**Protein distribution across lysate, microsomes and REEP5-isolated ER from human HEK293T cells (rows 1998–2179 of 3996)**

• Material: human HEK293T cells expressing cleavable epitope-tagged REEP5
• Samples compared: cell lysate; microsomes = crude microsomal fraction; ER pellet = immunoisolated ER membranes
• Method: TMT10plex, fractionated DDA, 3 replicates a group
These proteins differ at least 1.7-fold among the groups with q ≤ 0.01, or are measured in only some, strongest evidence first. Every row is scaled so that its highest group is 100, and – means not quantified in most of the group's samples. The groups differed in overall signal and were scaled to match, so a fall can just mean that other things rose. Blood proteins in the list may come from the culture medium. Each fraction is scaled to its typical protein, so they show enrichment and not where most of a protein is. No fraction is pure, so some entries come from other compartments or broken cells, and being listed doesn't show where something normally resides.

• CCT2	cell lysate = 55, microsomes = 100, ER pellet = 35
• RPL10	cell lysate = 26, microsomes = 100, ER pellet = 69
• RAB31	cell lysate = 39, microsomes = 48, ER pellet = 100
• NFS1	cell lysate = 100, microsomes = 34, ER pellet = 35
• NAA16	cell lysate = 100, microsomes = 57, ER pellet = 36
• HSPA4	cell lysate = 100, microsomes = 70, ER pellet = 38
• PDSS1	cell lysate = 100, microsomes = 30, ER pellet = 34
• ZBTB33	cell lysate = 47, microsomes = 42, ER pellet = 100
• MSN	cell lysate = 100, microsomes = 70, ER pellet = 34
• RWDD1	cell lysate = 70, microsomes = 39, ER pellet = 100
• ARPC4	cell lysate = 100, microsomes = 89, ER pellet = 33
• RPGRIP1L	cell lysate = 29, microsomes = 100, ER pellet = 31
• DDX23	cell lysate = 62, microsomes = 100, ER pellet = 38
• PSMD10	cell lysate = 100, microsomes = 90, ER pellet = 37
• SLC45A4	cell lysate = 32, microsomes = 44, ER pellet = 100
• UNC5C	cell lysate = 36, microsomes = 50, ER pellet = 100
• TUBD1	cell lysate = 30, microsomes = 42, ER pellet = 100
• GTPBP6	cell lysate = 100, microsomes = 33, ER pellet = 42
• MMAB	cell lysate = 35, microsomes = 26, ER pellet = 100
• MASTL	cell lysate = 100, microsomes = 70, ER pellet = 41
• SNX5	cell lysate = 49, microsomes = 38, ER pellet = 100
• NIT2	cell lysate = 100, microsomes = 57, ER pellet = 38
• UFD1	cell lysate = 100, microsomes = 71, ER pellet = 39
• ACOT1	cell lysate = 100, microsomes = 29, ER pellet = 61
• SYF2	cell lysate = 32, microsomes = 100, ER pellet = 85
• NR2C1	cell lysate = 44, microsomes = 34, ER pellet = 100
• GNL3L	cell lysate = 27, microsomes = 100, ER pellet = 32
• SRCAP	cell lysate = 49, microsomes = 38, ER pellet = 100
• NECAP1	cell lysate = 100, microsomes = 67, ER pellet = 39
• QTRT1	cell lysate = 40, microsomes = 39, ER pellet = 100
• STYX	cell lysate = 100, microsomes = 59, ER pellet = 36
• ZNF574	cell lysate = 29, microsomes = 36, ER pellet = 100
• ZCCHC7	cell lysate = 26, microsomes = 100, ER pellet = 38
• EVI5L	cell lysate = 42, microsomes = 37, ER pellet = 100
• MAPRE3	cell lysate = 100, microsomes = 58, ER pellet = 37
• GGH	cell lysate = 40, microsomes = 30, ER pellet = 100
• SMARCE1	cell lysate = 36, microsomes = 100, ER pellet = 73
• OXCT1	cell lysate = 100, microsomes = 29, ER pellet = 35
• DDX55	cell lysate = 32, microsomes = 62, ER pellet = 100
• APTX	cell lysate = 100, microsomes = 100, ER pellet = 38
• LARP1B	cell lysate = 46, microsomes = 100, ER pellet = 33
• S100A13	cell lysate = 100, microsomes = 65, ER pellet = 32
• EFHD1	cell lysate = 27, microsomes = 100, ER pellet = 44
• NME2	cell lysate = 100, microsomes = 60, ER pellet = 33
• RHOT2	cell lysate = 36, microsomes = 30, ER pellet = 100
• PPP5C	cell lysate = 100, microsomes = 65, ER pellet = 38
• PALS1	cell lysate = 100, microsomes = 87, ER pellet = 36
• UBQLN2	cell lysate = 41, microsomes = 42, ER pellet = 100
• ATPAF2	cell lysate = 44, microsomes = 25, ER pellet = 100
• FECH	cell lysate = 100, microsomes = 32, ER pellet = 76
• SMARCAL1	cell lysate = 41, microsomes = 46, ER pellet = 100
• SEH1L	cell lysate = 36, microsomes = 48, ER pellet = 100
• ZNF703	cell lysate = 100, microsomes = 54, ER pellet = 39
• SUPT20H	cell lysate = 90, microsomes = 100, ER pellet = 42
• MUL1	cell lysate = 34, microsomes = 33, ER pellet = 100
• MYSM1	cell lysate = 100, microsomes = 57, ER pellet = 36
• RDX	cell lysate = 100, microsomes = 72, ER pellet = 35
• AKR1B1	cell lysate = 100, microsomes = 59, ER pellet = 35
• IDH3A	cell lysate = 100, microsomes = 33, ER pellet = 34
• METTL2B	cell lysate = 100, microsomes = 67, ER pellet = 39
• GRWD1	cell lysate = 31, microsomes = 100, ER pellet = 41
• CEP135	cell lysate = 34, microsomes = 48, ER pellet = 100
• GALNT1	cell lysate = 34, microsomes = 33, ER pellet = 100
• ROBO1	cell lysate = 32, microsomes = 66, ER pellet = 100
• SSRP1	cell lysate = 100, microsomes = 80, ER pellet = 35
• GLS	cell lysate = 100, microsomes = 27, ER pellet = 31
• HMG20B	cell lysate = 51, microsomes = 100, ER pellet = 16
• FYN	cell lysate = 98, microsomes = 100, ER pellet = 41
• SLC7A6	cell lysate = 21, microsomes = 48, ER pellet = 100
• MOV10	cell lysate = 29, microsomes = 100, ER pellet = 41
• PPID	cell lysate = 100, microsomes = 76, ER pellet = 37
• RPUSD3	cell lysate = 100, microsomes = 34, ER pellet = 32
• GPSM1	cell lysate = 100, microsomes = 53, ER pellet = 36
• MRPL2	cell lysate = 100, microsomes = 71, ER pellet = 29
• VCP	cell lysate = 39, microsomes = 41, ER pellet = 100
• DLAT	cell lysate = 100, microsomes = 51, ER pellet = 32
• ALDH1B1	cell lysate = 100, microsomes = 29, ER pellet = 37
• CCT4	cell lysate = 56, microsomes = 100, ER pellet = 36
• MSTO1	cell lysate = 100, microsomes = 60, ER pellet = 39
• PES1	cell lysate = 40, microsomes = 100, ER pellet = 27
• PEX6	cell lysate = 32, microsomes = 52, ER pellet = 100
• GSTM2	cell lysate = 100, microsomes = 73, ER pellet = 36
• GLUD1	cell lysate = 100, microsomes = 29, ER pellet = 40
• TMEM79	cell lysate = 35, microsomes = 43, ER pellet = 100
• U2AF2	cell lysate = 100, microsomes = 72, ER pellet = 39
• PRPS2	cell lysate = 99, microsomes = 100, ER pellet = 38
• FEM1B	cell lysate = 36, microsomes = 37, ER pellet = 100
• NCR3LG1	cell lysate = 25, microsomes = 60, ER pellet = 100
• DPH5	cell lysate = 100, microsomes = 84, ER pellet = 39
• IKBKB	cell lysate = 100, microsomes = 47, ER pellet = 38
• EPHA7	cell lysate = 33, microsomes = 73, ER pellet = 100
• GBE1	cell lysate = 100, microsomes = 70, ER pellet = 42
• C11orf98	cell lysate = 24, microsomes = 100, ER pellet = 47
• NACC1	cell lysate = 64, microsomes = 38, ER pellet = 100
• RPF2	cell lysate = 26, microsomes = 100, ER pellet = 41
• MAIP1	cell lysate = 100, microsomes = 31, ER pellet = 26
• MTHFD2	cell lysate = 100, microsomes = 30, ER pellet = 36
• ZBTB5	cell lysate = 32, microsomes = 40, ER pellet = 100
• NCAPH2	cell lysate = 100, microsomes = 80, ER pellet = 43
• U2AF1L4	cell lysate = 49, microsomes = 41, ER pellet = 100
• ACO2	cell lysate = 100, microsomes = 34, ER pellet = 39
• RAD18	cell lysate = 65, microsomes = 41, ER pellet = 100
• DAG1	cell lysate = 37, microsomes = 49, ER pellet = 100
• GTF2IRD1	cell lysate = 46, microsomes = 40, ER pellet = 100
• UBE2O	cell lysate = 54, microsomes = 35, ER pellet = 100
• NOA1	cell lysate = 100, microsomes = 27, ER pellet = 44
• ACTR3	cell lysate = 100, microsomes = 82, ER pellet = 38
• KIF23	cell lysate = 100, microsomes = 49, ER pellet = 40
• SCRN2	cell lysate = 39, microsomes = 40, ER pellet = 100
• STK4	cell lysate = 41, microsomes = 44, ER pellet = 100
• SAE1	cell lysate = 100, microsomes = 67, ER pellet = 37
• UBE2M	cell lysate = 100, microsomes = 71, ER pellet = 39
• SLC4A1AP	cell lysate = 45, microsomes = 100, ER pellet = 32
• CDK12	cell lysate = 100, microsomes = 72, ER pellet = 39
• APEH	cell lysate = 35, microsomes = 37, ER pellet = 100
• IRAK1	cell lysate = 100, microsomes = 64, ER pellet = 37
• IGF2BP3	cell lysate = 30, microsomes = 100, ER pellet = 39
• NUDT15	cell lysate = 100, microsomes = 68, ER pellet = 37
• GSTK1	cell lysate = 31, microsomes = 46, ER pellet = 100
• ATP1B3	cell lysate = 25, microsomes = 53, ER pellet = 100
• MRTO4	cell lysate = 33, microsomes = 100, ER pellet = 32
• ROBO2	cell lysate = 36, microsomes = 84, ER pellet = 100
• MTFMT	cell lysate = 100, microsomes = 50, ER pellet = 35
• BTF3	cell lysate = 100, microsomes = 99, ER pellet = 42
• MMUT	cell lysate = 100, microsomes = 32, ER pellet = 49
• PHKA1	cell lysate = 42, microsomes = 46, ER pellet = 100
• SSBP1	cell lysate = 100, microsomes = 26, ER pellet = 32
• ZNF207	cell lysate = 100, microsomes = 94, ER pellet = 40
• GOLGB1	cell lysate = 35, microsomes = 100, ER pellet = 70
• RAN	cell lysate = 100, microsomes = 80, ER pellet = 39
• LSG1	cell lysate = 39, microsomes = 51, ER pellet = 100
• TEX10	cell lysate = 34, microsomes = 100, ER pellet = 52
• PLAA	cell lysate = 100, microsomes = 78, ER pellet = 41
• SURF6	cell lysate = 30, microsomes = 100, ER pellet = 29
• CBX2	cell lysate = 34, microsomes = 47, ER pellet = 100
• CLK1	cell lysate = 33, microsomes = 79, ER pellet = 100
• AK4	cell lysate = 64, microsomes = 32, ER pellet = 100
• NQO2	cell lysate = 100, microsomes = 60, ER pellet = 37
• PHAX	cell lysate = 93, microsomes = 100, ER pellet = 37
• GORASP2	cell lysate = 37, microsomes = 100, ER pellet = 49
• DNAJC2	cell lysate = 100, microsomes = 62, ER pellet = 37
• ZUP1	cell lysate = 100, microsomes = 71, ER pellet = 42
• ATP5PF	cell lysate = 100, microsomes = 32, ER pellet = 71
• NOC3L	cell lysate = 29, microsomes = 100, ER pellet = 70
• NES	cell lysate = 38, microsomes = 100, ER pellet = 42
• PDHB	cell lysate = 100, microsomes = 32, ER pellet = 43
• SFPQ	cell lysate = 100, microsomes = 74, ER pellet = 37
• DCTN2	cell lysate = 100, microsomes = 92, ER pellet = 40
• NOP2	cell lysate = 28, microsomes = 100, ER pellet = 30
• MAN2B2	cell lysate = 43, microsomes = 43, ER pellet = 100
• MMS22L	cell lysate = 100, microsomes = 97, ER pellet = 41
• NME1	cell lysate = 100, microsomes = 74, ER pellet = 37
• TBC1D4	cell lysate = 100, microsomes = 64, ER pellet = 40
• CSTF1	cell lysate = 100, microsomes = 75, ER pellet = 41
• LYPLA1	cell lysate = 100, microsomes = 50, ER pellet = 40
• EIF3I	cell lysate = 100, microsomes = 87, ER pellet = 41
• CIAPIN1	cell lysate = 45, microsomes = 42, ER pellet = 100
• HBS1L	cell lysate = 100, microsomes = 72, ER pellet = 35
• MRPS22	cell lysate = 100, microsomes = 49, ER pellet = 30
• DDX24	cell lysate = 29, microsomes = 100, ER pellet = 43
• GSK3B	cell lysate = 100, microsomes = 80, ER pellet = 36
• PSME3IP1	cell lysate = 100, microsomes = 75, ER pellet = 39
• NNT	cell lysate = 100, microsomes = 35, ER pellet = 25
• ANXA6	cell lysate = 100, microsomes = 92, ER pellet = 32
• NEU3	cell lysate = 30, microsomes = 52, ER pellet = 100
• SPTBN2	cell lysate = 100, microsomes = 69, ER pellet = 37
• FAM169A	cell lysate = 46, microsomes = 42, ER pellet = 100
• MPZL1	cell lysate = 33, microsomes = 59, ER pellet = 100
• HSCB	cell lysate = 51, microsomes = 36, ER pellet = 100
• KATNA1	cell lysate = 100, microsomes = 72, ER pellet = 40
• FAM171A2	cell lysate = 33, microsomes = 69, ER pellet = 100
• ZNF428	cell lysate = 51, microsomes = 30, ER pellet = 100
• ZNF398	cell lysate = 70, microsomes = 100, ER pellet = 31
• ARF3	cell lysate = 38, microsomes = 44, ER pellet = 100
• ZNF598	cell lysate = 100, microsomes = 64, ER pellet = 42
• ADD2	cell lysate = 100, microsomes = 69, ER pellet = 41
• NIPSNAP1	cell lysate = 69, microsomes = 31, ER pellet = 100
• HOOK2	cell lysate = 38, microsomes = 38, ER pellet = 100
• SCML2	cell lysate = 92, microsomes = 100, ER pellet = 33
• KIFBP	cell lysate = 55, microsomes = 36, ER pellet = 100
• SMC1A	cell lysate = 100, microsomes = 62, ER pellet = 40
• CCDC124	cell lysate = 72, microsomes = 100, ER pellet = 36